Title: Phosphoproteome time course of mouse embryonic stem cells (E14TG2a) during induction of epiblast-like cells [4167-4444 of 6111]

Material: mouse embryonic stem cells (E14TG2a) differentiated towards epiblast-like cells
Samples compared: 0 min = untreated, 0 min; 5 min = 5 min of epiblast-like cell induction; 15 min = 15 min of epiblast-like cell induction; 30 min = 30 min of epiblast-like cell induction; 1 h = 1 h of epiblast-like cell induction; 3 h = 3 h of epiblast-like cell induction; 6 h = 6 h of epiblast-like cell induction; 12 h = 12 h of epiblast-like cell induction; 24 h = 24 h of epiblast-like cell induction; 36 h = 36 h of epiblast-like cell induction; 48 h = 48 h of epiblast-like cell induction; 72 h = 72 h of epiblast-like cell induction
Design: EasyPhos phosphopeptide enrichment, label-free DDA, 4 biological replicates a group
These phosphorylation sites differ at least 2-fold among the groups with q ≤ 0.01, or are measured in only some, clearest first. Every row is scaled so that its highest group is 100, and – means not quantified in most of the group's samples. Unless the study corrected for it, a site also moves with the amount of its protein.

gene name,residue,protein id,0 min,5 min,15 min,30 min,1 h,3 h,6 h,12 h,24 h,36 h,48 h,72 h
Hirip3,S134,Q8BLH7,39,50,40,54,59,68,59,69,84,100,82,58
Garem1,T738,Q3UFT3,–,–,32,51,100,66,45,31,40,–,37,40
Tmem131,S1337,O70472,–,39,48,46,53,100,76,54,21,30,25,39
Ahnak,S5553,E9Q616,–,70,81,67,100,59,32,31,18,33,–,–
Dip2b,S177,Q3UH60,100,40,32,–,–,19,21,32,21,26,–,67
Rapgef6,S1093,Q5NCJ0,32,30,29,53,67,55,94,100,70,96,37,30
Smtnl2,S91,Q8CI12,22,100,64,61,32,20,–,–,–,–,–,–
Rgs12,S661 and/or S671,Q8CGE9,–,–,–,–,–,–,–,23,37,62,68,100
Dst,S2721,Q91ZU6,53,48,37,48,61,100,71,73,54,50,42,30
Pkp4,S514,Q68FH0,45,74,100,94,74,60,51,65,49,35,36,54
Ddx20,S465,Q9JJY4,53,58,50,25,38,54,52,39,81,100,82,66
Samd4b,S271,Q80XS6,51,90,85,100,80,44,47,40,42,50,26,28
Dync1li1,S412,Q8R1Q8,–,100,71,64,51,–,–,–,–,20,–,–
Cdk12,S677,Q14AX6,39,41,25,35,40,36,65,32,48,51,95,100
Tle3,S207,Q08122,39,36,30,65,73,100,92,56,43,41,41,65
Brwd1,S1847,Q921C3,43,–,18,–,–,–,15,16,25,13,100,–
Eif4g3,T168,Q80XI3,92,100,97,70,61,51,50,42,28,–,–,77
Zic3,S203,Q62521,27,–,–,–,–,55,73,100,97,56,35,35
Camsap3,S347,Q80VC9,27,72,69,86,100,78,67,90,99,55,66,50
Slc4a11,S293,A2AJN7,–,11,12,–,9,7,–,100,63,–,32,13
Brwd1,S1682,Q921C3,100,90,88,99,93,87,73,81,71,65,60,44
Irf2bpl,S526,Q8K3X4,72,97,87,100,98,90,93,73,62,45,52,54
Zc3hc1,S406,Q80YV2,33,100,96,98,78,54,47,66,55,98,84,73
Tasor2,S1540,Q5DTT3,–,–,–,–,–,–,–,23,–,–,83,100
Ddx41,S68,Q91VN6,100,54,45,55,56,50,53,37,31,21,41,63
Exosc2,S124,Q8VBV3,56,42,48,36,30,42,44,47,53,72,100,84
Rpap3,S120,Q9D706,100,55,–,–,–,–,–,20,49,61,83,27
Akirin1,S19 and/or S22,Q99LF1,–,–,–,–,–,21,35,56,72,100,47,–
Ahdc1,S1180,Q6PAL7,–,74,75,48,32,–,–,–,33,51,89,100
Kntc1,T13 and/or S15,Q8C3Y4,–,19,–,–,31,–,54,–,100,79,92,63
Dennd2b,S32,Q924W7,81,56,78,95,100,73,75,71,66,66,51,36
Arhgap11a,S655,Q80Y19,38,44,47,51,60,86,100,60,68,55,55,78
Rreb1,S1629,Q3UH06,14,100,84,63,36,46,16,30,44,9,14,–
Cdca2,T70,Q14B71,–,67,71,24,–,66,100,76,85,89,52,78
Tns1,S792,E9Q0S6,100,39,24,27,34,25,24,65,28,–,–,–
Ppp1r12a,S299,Q9DBR7,–,34,43,48,41,50,46,37,29,33,56,100
Styxl2,S1034,Q148W8,100,98,27,51,54,–,68,84,69,46,–,–
Cdca2,S55,Q14B71,–,62,66,22,–,61,100,70,78,82,48,72
Bnip3,S85,O55003,27,34,34,49,38,41,19,21,100,70,74,42
Pabir1,S144,Q9DB52,61,86,100,83,64,48,59,48,49,33,48,86
Eif4g2,T507,Q62448,100,45,25,23,23,24,41,36,35,36,36,31
Setd1a,T1253,E9PYH6,–,84,100,–,–,–,–,–,–,21,–,–
Srgap3,S868,Q812A2,69,83,95,–,64,96,90,100,42,–,23,–
Skt,S144,A2AQ25,86,11,38,–,20,–,11,100,77,52,27,–
Pdlim7,T251,Q3TJD7,–,–,–,–,–,–,–,–,26,45,56,100
Ssrp1,S668,Q08943,67,23,76,19,25,–,–,36,37,61,90,100
Cers2,S341,Q924Z4,–,–,22,–,–,–,–,–,–,–,–,100
Actb,S60,P60710,–,48,41,40,46,53,46,52,63,74,78,100
Anapc1,S686,P53995,25,40,33,46,64,45,84,68,75,59,52,100
Cetn2,S20,Q9R1K9,28,30,31,29,22,34,27,56,27,36,56,100
Aff4,S544,Q9ESC8,23,54,47,33,49,78,98,100,77,81,58,46
Son,S1727,Q9QX47,44,35,29,51,40,81,61,64,25,37,69,100
Agfg1,S181,Q8K2K6,79,67,54,26,47,57,87,85,100,61,43,48
Phf23,S147,Q8BSN5,28,85,100,35,33,35,34,–,31,33,31,37
Wdtc1,S511,Q80ZK9,54,55,48,82,64,59,82,90,66,100,80,26
Rictor,S1173 and/or S1176,Q6QI06,95,20,23,22,40,39,65,100,62,58,36,23
Nsd3,S150,Q6P2L6,32,26,35,21,20,35,65,48,54,48,100,33
Shroom3,T981,Q9QXN0,100,31,39,–,–,23,35,25,45,33,22,42
Znf608,S1401,Q56A10,–,–,–,–,–,–,–,–,–,34,48,100
Pdzd4,S462,Q9QY39,–,–,–,–,–,–,–,26,48,100,37,57
Bltp1,S3830,A2AAE1,48,–,–,–,–,–,72,100,36,30,–,27
Map4k4,S794,P97820,34,–,–,15,–,–,43,100,54,–,–,–
Ankrd50,S1100,F7BE84,97,99,90,61,42,39,26,38,37,62,63,100
Myo9a,S1259,Q8C170,63,88,15,–,60,39,62,100,94,74,71,47
Huwe1,T3927,Q7TMY8,42,84,90,100,83,41,30,29,28,23,49,49
Afdn,S240,Q9QZQ1,–,19,29,77,72,75,–,100,86,81,73,–
Exoc1,S501,Q8R3S6,71,41,25,32,26,45,58,100,87,61,42,27
Sema6a,S698,O35464,–,–,–,–,–,–,–,–,–,23,–,100
Wdr62,S966,Q3U3T8,55,100,75,52,21,41,38,22,28,51,27,34
Eif4ebp1,S100,Q60876,34,50,61,100,88,69,65,60,73,82,69,54
Pimreg,S72,Q8BFY7,30,27,27,26,40,24,33,51,57,31,47,100
Scaf11,S827,E9PZM7,43,46,38,32,35,43,47,72,76,80,100,61
Rpp25,S162,Q91WE3,87,96,78,84,100,93,70,71,27,23,26,35
Simc1,S791 and/or S795,E9Q6E9,–,22,32,–,60,25,29,21,–,–,44,100
Slc4a10,S280,Q5DTL9,100,75,62,49,35,29,–,29,32,–,71,81
Eif3h,S183,Q91WK2,51,45,36,49,47,46,55,54,56,75,100,99
Nup214,T1162,Q80U93,–,72,100,27,25,–,56,–,45,82,33,–
Bora,S344,Q8BS90,32,37,39,41,33,42,54,60,83,100,32,–
Wdr62,S33,Q3U3T8,100,79,73,85,77,85,82,69,49,48,43,40
Arhgef26,S237,D3YYY8,42,100,94,70,45,20,–,–,–,22,–,–
Tnks1bp1,S866,P58871,27,30,33,62,57,79,84,100,68,59,71,99
Epc1,S356,Q8C9X6,–,91,92,85,100,35,34,–,–,69,–,–
Uhrf1,S91,Q8VDF2,39,45,54,50,46,38,30,36,51,100,70,70
Ctps1,S587,P70698,–,63,56,100,22,–,–,–,–,–,–,–
Ppp1r9a,S190,H3BJD6,–,–,–,–,–,50,29,46,86,98,80,100
Taf1,S1834,D3YZK4,100,36,41,79,68,64,58,75,82,76,66,41
Epn2,T465,Q8CHU3,78,47,22,27,–,53,67,100,57,51,38,46
Mki67,T1400,E9PVX6,53,70,53,28,43,56,94,64,67,100,61,95
Sptan1,S1217,P16546,76,100,84,93,86,62,57,68,68,47,47,38
Son,S1728,Q9QX47,31,36,59,50,72,56,72,61,24,26,59,100
Plekhg5,S938,Q66T02,100,50,47,48,47,46,45,61,41,24,–,15
Rbm20,S651,Q3UQS8,–,–,21,26,–,–,42,100,67,24,–,–
Smcr8,S497,Q3UMB5,75,100,68,66,58,51,47,63,54,31,37,40
Zmynd8,T438,A2A484,22,37,34,57,–,41,35,49,38,–,100,86
Ajuba,S169,Q91XC0,–,–,–,27,20,37,47,61,48,26,45,100
Arhgap1,S51,Q5FWK3,65,70,72,88,99,100,73,58,50,46,32,45
Adnp,S607,Q9Z103,83,74,67,40,59,64,79,62,98,100,99,84
Pcnt,S2519 and/or S2524,P48725,57,37,49,32,60,97,94,93,100,78,65,55
Dnajc6,S733,Q80TZ3,34,100,85,33,93,42,38,25,36,–,–,–
Jmjd1c,S460,Q69ZK6,26,41,41,72,30,52,36,85,99,64,77,100
Bahcc1,S2114,Q3UHR0,28,29,30,27,23,–,–,39,43,56,100,37
Ralgapa2,S820,A3KGS3,67,72,100,81,78,92,58,41,42,49,47,62
Knop1,S73,Q9Z2Q2,40,55,71,22,51,57,80,44,76,100,77,77
Znf592,S78,Q8BHZ4,–,100,96,71,36,–,–,82,–,–,–,29
Zfml,S128,E9QML5,51,68,61,40,49,47,53,54,73,100,77,68
Usp24,S1296,B1AY13,–,100,79,70,81,43,51,49,73,78,36,26
Nup98,S1059,Q6PFD9,52,100,81,68,73,52,43,33,41,29,48,20
Synrg,S1067,Q5SV85,–,100,70,71,57,37,37,35,37,36,49,–
Dpysl2,S522,O08553,–,48,61,55,72,75,74,65,54,–,18,100
Rb1cc1,S261,Q9ESK9,60,50,40,66,66,67,100,74,55,47,27,77
Tasor,S628,Q69ZR9,35,41,54,74,78,53,48,52,56,88,100,43
Map7d1,S78,A2AJI0,55,43,24,52,41,–,35,30,74,60,90,100
Tp53bp1,S719,P70399,56,43,39,46,35,33,41,40,44,87,100,93
Igsf9,S809 and/or S813,Q05BQ1,–,–,–,–,–,–,–,–,46,78,86,100
Vrk3,S91,Q8K3G5,–,33,25,48,45,78,89,55,59,100,40,40
Brwd3,S1574,A2AHJ4,35,48,75,98,100,52,59,63,58,58,46,43
Kmt5b,S630,Q3U8K7,93,100,85,95,76,100,86,81,41,46,51,54
Sipa1l3,S1614 and/or S1617,G3X9J0,100,69,67,–,37,36,33,49,65,88,60,50
Map3k4,S454,O08648,69,59,41,33,39,48,46,52,39,41,79,100
L1td1,S137,Q587J6,–,29,–,21,21,–,39,36,100,92,28,–
Jade1,S396,Q6ZPI0,36,50,89,55,100,52,42,44,47,31,–,–
Cemip2,S24,Q5FWI3,–,–,42,28,40,–,53,70,100,93,–,51
Akap12,S505,Q9WTQ5,100,81,71,51,46,37,–,–,–,–,47,51
Stk10,T950,O55098,47,77,94,70,100,42,39,41,58,81,33,62
Smg9,S7,Q9DB90,100,96,62,44,44,44,46,43,44,40,42,32
Dst,S7189,Q91ZU6,100,33,33,32,32,33,33,35,26,22,–,–
Spp1,S61,P10923,83,43,27,66,56,30,78,84,100,33,25,–
Ctnnd1,S847,P30999,50,–,38,–,31,35,36,54,61,74,98,100
Mki67,S2017,E9PVX6,54,49,60,30,40,66,82,52,98,100,74,91
Tmsb4x,S8,P20065,54,50,54,59,30,34,44,69,100,83,62,30
Washc2,S798,Q6PGL7,33,100,93,49,24,31,21,–,–,–,–,–
Arvcf,T643,P98203,87,95,82,100,70,80,61,86,91,50,49,30
Wwc2,S545,Q6NXJ0,–,–,96,100,85,45,40,34,–,–,–,–
Raph1,S858 and/or S861,F2Z3U3,–,95,100,78,61,35,–,–,–,–,–,–
Tjp1,S617,P39447,65,44,60,61,70,75,63,80,81,90,98,100
Vapa,S153,Q9WV55,63,46,43,30,28,36,67,41,100,95,73,98
Brip1,S197,Q5SXJ3,34,100,61,66,61,26,26,54,53,53,58,–
Srsf5,S247,O35326,32,36,42,55,78,100,73,60,41,58,48,43
Afdn,S216,Q9QZQ1,–,–,–,–,–,–,–,–,–,25,61,100
Tcof1,S765,O08784,33,33,48,100,93,79,–,–,47,38,90,49
Mtcl1,T1793,Q3UHU5,–,–,–,29,–,–,68,–,100,–,–,–
Eif3f,S262,Q9DCH4,36,34,33,38,38,23,39,64,67,76,100,73
Als2,S486,Q920R0,100,83,85,77,78,55,47,38,42,44,33,34
Washc2,S593,Q6PGL7,39,61,58,29,62,65,77,51,97,100,90,60
Apc,S2535,Q61315,100,29,20,9,–,31,–,–,18,21,18,32
Srek1ip1,S96,Q4V9W2,33,100,85,73,44,43,53,59,32,33,34,30
Myo18a,S102,Q9JMH9,54,37,22,33,59,83,100,78,74,40,29,30
Nasp,S755,Q99MD9,–,20,–,20,–,–,–,–,–,–,100,44
Tjp2,S1044,Q9Z0U1,–,31,45,69,48,58,73,100,78,78,77,63
Fsaf1,S67,Q8CIL4,56,54,55,48,54,36,54,40,55,63,74,100
Q9D937,S123,Q9D937,64,54,51,67,35,43,54,–,40,49,100,87
Mki67,S1734,E9PVX6,53,44,41,52,38,40,48,51,64,75,94,100
Ska3,S146,Q8C263,–,97,–,100,–,31,–,–,–,24,–,–
Cabin1,S2111,G3X8Q1,100,46,56,67,66,62,41,24,49,57,51,51
Irf2bp2,S169,E9Q1P8,100,100,90,71,50,61,83,84,62,56,36,44
Map1a,S2234,Q9QYR6,24,–,–,–,21,33,100,89,59,36,–,89
Amotl2,S599,Q8K371,33,46,27,27,23,31,98,52,95,41,52,100
Jmjd1c,S1815 and/or S1817,Q69ZK6,–,–,–,–,–,–,–,–,–,–,100,25
Abcf1,S103,Q6P542,30,47,36,37,39,32,38,41,50,44,76,100
Kif4,S788,P33174,55,26,42,33,51,32,41,61,76,100,65,96
Fsaf1,S7,Q8CIL4,90,79,75,64,60,64,56,49,41,42,58,100
Oser1,S84,Q9D722,50,29,43,32,73,66,69,100,88,100,53,78
Rrp1b,S668 and/or S672,Q91YK2,–,25,–,–,–,–,53,36,50,100,66,78
Gatad2a,S545,Q8CHY6,88,61,29,26,25,39,44,33,66,100,68,54
Ptpn3,S394 and/or S395,A2ALK8,–,30,–,–,–,–,–,–,24,100,43,77
Mdm2,S163,P23804,–,27,36,41,72,100,70,74,82,84,23,20
Pdlim2,S204,Q8R1G6,–,–,–,–,–,–,40,39,–,25,34,100
Gon4l,T1467,Q9DB00,–,38,32,48,23,–,49,48,72,100,86,75
Sall1,S587,Q9ER74,66,46,39,47,50,55,53,58,70,76,100,78
Farp1,S427,F8VPU2,100,70,60,23,49,25,39,36,53,21,29,58
Nipbl,S274,Q6KCD5,28,74,81,100,60,59,67,61,35,49,48,52
Nhsl3,S445,A2A7S8,–,99,100,65,100,54,32,–,–,–,–,–
Bptf,S1138,A2A654,76,39,51,39,41,40,34,52,61,100,91,68
Baiap2,S367,Q8BKX1,98,62,54,64,62,71,86,100,68,43,29,28
Usp42,S1230,B2RQC2,100,–,–,–,–,49,39,–,28,74,74,84
Cdca2,S950,Q14B71,–,31,36,–,56,49,80,–,67,100,61,56
Arvcf,T917,P98203,–,52,79,100,94,35,33,29,–,–,–,–
Prkab1,S108,Q9R078,81,100,66,60,36,25,29,49,50,36,74,54
Supv3l1,S725,Q80YD1,41,53,45,46,54,55,57,46,58,68,81,100
Nelfe,S255,P19426,100,66,50,–,23,–,22,–,–,–,32,–
Anln,S790,Q8K298,38,95,100,85,40,27,51,40,39,75,39,42
Kif20b,S486,Q80WE4,32,–,–,–,31,–,28,47,64,100,61,38
Rictor,S1384 and/or S1387,Q6QI06,100,64,51,56,46,68,68,67,49,43,34,36
Osbpl7,S393,A2A716,100,59,22,75,75,37,87,51,44,27,42,–
Fnip1,S220,Q68FD7,89,99,70,100,68,63,53,37,–,–,–,–
Naca,T2131,P70670,41,28,30,30,51,69,86,83,74,59,90,100
Pom121,S416,Q8K3Z9,24,42,79,83,74,72,51,64,72,48,100,82
Gatad2b,S339,Q8VHR5,34,80,100,70,49,–,31,29,21,25,27,44
Prrc2a,S1108,Q7TSC1,73,41,30,21,33,36,47,60,100,60,34,68
Nsd1,S2126,O88491,43,41,44,53,47,36,40,50,81,96,100,52
Taok1,S965,Q5F2E8,72,63,56,37,42,67,80,89,100,77,87,59
Plekhg3,S762,Q4VAC9,96,91,72,100,92,88,87,94,49,54,38,33
Kdm3a,S325,Q6PCM1,72,58,74,85,86,76,82,76,100,55,50,35
Ror1,S436,Q9Z139,–,–,–,–,–,–,–,–,32,47,61,100
Gab1,T388,Q9QYY0,73,81,69,33,28,29,40,72,44,100,71,46
Nynrin,T598,Q5DTZ0,–,100,98,29,80,–,54,–,–,–,–,–
Dmtn,S92,Q9WV69,–,100,74,73,73,57,27,40,47,32,24,–
Akap13,S1631,E9Q474,–,40,35,62,47,33,47,86,67,89,100,47
Apc,S1370,Q61315,47,62,67,77,100,66,45,32,51,60,31,21
Habp4,S108,Q9JKS5,100,83,80,70,79,81,–,55,67,42,23,–
Skt,S1905,A2AQ25,55,86,100,60,62,49,55,45,69,62,33,27
Rnf149,S341 and/or S344,Q3U2C5,78,–,43,–,–,36,92,100,87,91,57,50
Smchd1,S1975,Q6P5D8,48,52,56,22,29,35,26,50,44,74,86,100
Gdpgp1,S47,Q3TLS3,–,45,71,74,92,100,74,57,26,–,–,–
Peak1,S282,Q69Z38,80,100,69,72,76,93,64,74,53,33,–,–
Rnaseh2a,S258,Q9CWY8,73,71,79,100,72,71,71,55,48,30,55,59
Apc,S2533,Q61315,100,31,21,9,–,31,–,–,18,21,18,32
Pcf11,T175,G3X9Z4,–,100,89,57,–,–,–,–,23,14,–,10
Usp42,S74,B2RQC2,–,–,50,–,–,–,57,49,34,35,82,100
Rpl4,S295,Q9D8E6,44,33,37,38,32,30,42,36,43,60,57,100
Nktr,S401 and/or S403,P30415,71,100,80,28,33,51,59,70,86,62,92,49
Brd7,S279,O88665,21,22,35,22,37,40,23,26,25,22,40,100
Ep300,S500,B2RWS6,40,68,71,45,30,46,68,89,65,91,79,100
Znrf2,S75,Q71FD5,54,95,96,65,53,51,66,66,79,100,65,31
Tns1,S1423,E9Q0S6,70,74,94,52,–,70,–,100,69,22,–,–
Pkp4,S511,Q68FH0,43,74,100,95,76,61,52,67,50,36,37,55
Mpp1,S243,P70290,100,89,54,–,–,–,75,62,–,28,–,–
Rabl6,S502,Q5U3K5,–,38,43,41,–,–,39,29,38,39,60,100
Nup98,S680,Q6PFD9,59,43,24,31,38,49,53,43,70,100,95,80
Akirin2,S39,B1AXD8,62,–,34,27,36,57,65,51,77,100,83,73
Zmynd8,S553,A2A484,–,–,–,–,–,–,–,–,–,38,90,100
Wrnip1,S75,Q91XU0,37,88,73,97,86,76,23,28,57,87,72,100
Igf2bp2,S164,Q5SF07,83,80,74,84,77,86,100,93,86,59,61,44
Ablim1,S738,Q8K4G5,100,69,62,40,54,–,51,51,26,–,–,–
Clspn,S417,Q80YR7,37,16,29,47,33,46,–,–,–,100,72,–
Trps1,S1041,Q925H1,–,68,92,100,92,73,64,45,38,–,–,–
Jarid2,T1213,Q62315,–,31,–,–,–,31,56,100,79,78,–,–
Atrx,S1975,Q61687,–,–,26,24,–,40,44,52,100,35,74,58
Tns1,S1346,E9Q0S6,70,54,42,43,42,45,57,99,100,–,–,–
Tp53bp1,S272,P70399,–,–,–,24,34,35,40,35,48,47,56,100
Wfs1,T5 and/or S9,P56695,–,89,100,97,88,–,37,29,21,45,–,35
Srrm2,S1810 and/or T1812,Q8BTI8,50,26,35,21,29,41,38,65,63,57,56,100
Kif13a,S1650,Q9EQW7,57,100,88,63,55,43,47,71,63,54,31,–
Ung,S23,P97931,55,54,45,45,58,43,39,43,59,100,89,40
Ahdc1,S1449,Q6PAL7,53,59,53,40,39,44,37,31,60,89,100,66
Kdm3b,S728,Q6ZPY7,46,100,88,95,80,63,58,52,36,24,30,28
Phf3,S281,B2RQG2,100,86,93,95,84,85,78,79,86,68,60,45
Zfp444,S166,Q3TDV8,52,61,100,64,59,39,37,25,25,–,28,60
Sohlh2,S458,Q9D489,90,100,61,82,87,–,–,21,–,–,–,–
Znf296,S280,E9Q6W4,58,78,63,74,58,71,98,100,71,30,26,–
Anapc1,S680,P53995,–,–,24,–,34,29,75,59,40,35,25,100
Aff1,S132,O88573,100,86,76,75,82,66,74,56,39,48,29,37
Trpm7,S1502,Q923J1,–,43,78,79,100,98,25,23,22,64,25,64
Tasor,S631,Q69ZR9,35,41,54,75,78,53,48,52,56,88,100,43
Impact,S137,O55091,52,55,57,100,74,61,43,29,28,30,36,38
Cfdp1,T206,O88271,43,78,92,35,57,67,76,53,84,91,82,100
Clasrp,S541,Q8CFC7,97,59,54,35,60,65,81,81,84,69,84,100
Sptbn1,S2315,Q62261,–,–,–,–,–,23,63,94,70,38,45,100
Q91Z58,S525,Q91Z58,34,24,–,–,–,–,–,22,37,38,58,100
Znf496,S182,Q5SXI5,66,51,44,55,49,36,38,67,85,94,100,84
Ctnnd2,S435,O35927,–,100,–,–,–,24,–,–,–,–,–,–
Cfl2,S3,P45591,34,85,60,98,85,100,77,78,51,37,43,45
Enah,S740,Q03173,100,67,70,50,62,66,89,70,93,55,35,24
Map1a,S1648,Q9QYR6,79,48,58,48,58,40,–,37,92,93,100,72
Ajuba,S165,Q91XC0,–,–,–,27,20,37,47,61,51,26,45,100
Slc38a1,T54,Q8K2P7,–,36,28,–,–,–,–,–,33,77,100,96
E2f6,S254,O54917,48,45,47,48,47,44,38,43,51,70,83,100
Znf106,S881,O88466,81,60,49,44,38,60,73,98,62,99,100,98
Szt2,S1644,A2A9C3,–,48,46,37,44,49,46,51,67,100,65,–
Plekhg3,S759,Q4VAC9,98,91,72,100,88,84,85,92,49,53,37,33
Arhgap23,S619,Q69ZH9,87,85,72,100,89,88,72,72,55,34,40,39
Tbc1d2b,S475,Q3U0J8,–,73,–,100,77,22,–,–,–,–,–,–
Cdca3,T37,Q99M54,61,47,67,28,65,79,100,40,91,80,68,64
Anapc1,S355,P53995,47,30,62,30,35,81,100,58,93,84,50,97
Chd7,S2261,A2AJK6,35,43,46,58,49,47,49,56,71,61,66,100
Pbx2,S330,O35984,34,85,100,72,79,51,40,62,48,27,53,64
Frmd6,T514,Q8C0V9,75,81,61,68,92,100,73,46,41,25,–,–
Pafah1b2,S2,Q61206,50,64,50,67,55,47,37,42,38,36,100,56
Map1a,S526 and/or S527,Q9QYR6,51,33,29,32,39,41,46,42,46,49,100,84
Topors,S568,Q80Z37,45,37,29,27,37,45,57,60,81,100,51,30
Smn1,S5,P97801,49,43,33,50,42,34,31,48,50,50,94,100
Brca2,S3204 and/or S3207 and/or S3214,P97929,–,36,79,–,–,67,45,22,64,78,27,100
Wdr62,S32,Q3U3T8,85,83,59,73,65,94,100,83,47,46,47,39
Rfx2,S689,P48379,88,100,78,80,77,56,57,58,43,–,14,–
Nhsl3,S377,A2A7S8,100,61,79,76,78,73,60,52,32,–,–,–
Ezh2,T378,Q61188,–,22,48,96,100,39,–,32,26,35,33,–
Ctdspl2,T86,Q8BG15,81,–,67,35,48,70,100,43,50,54,34,54
Arhgef18,T952,Q6P9R4,–,38,–,35,32,–,–,–,–,31,55,100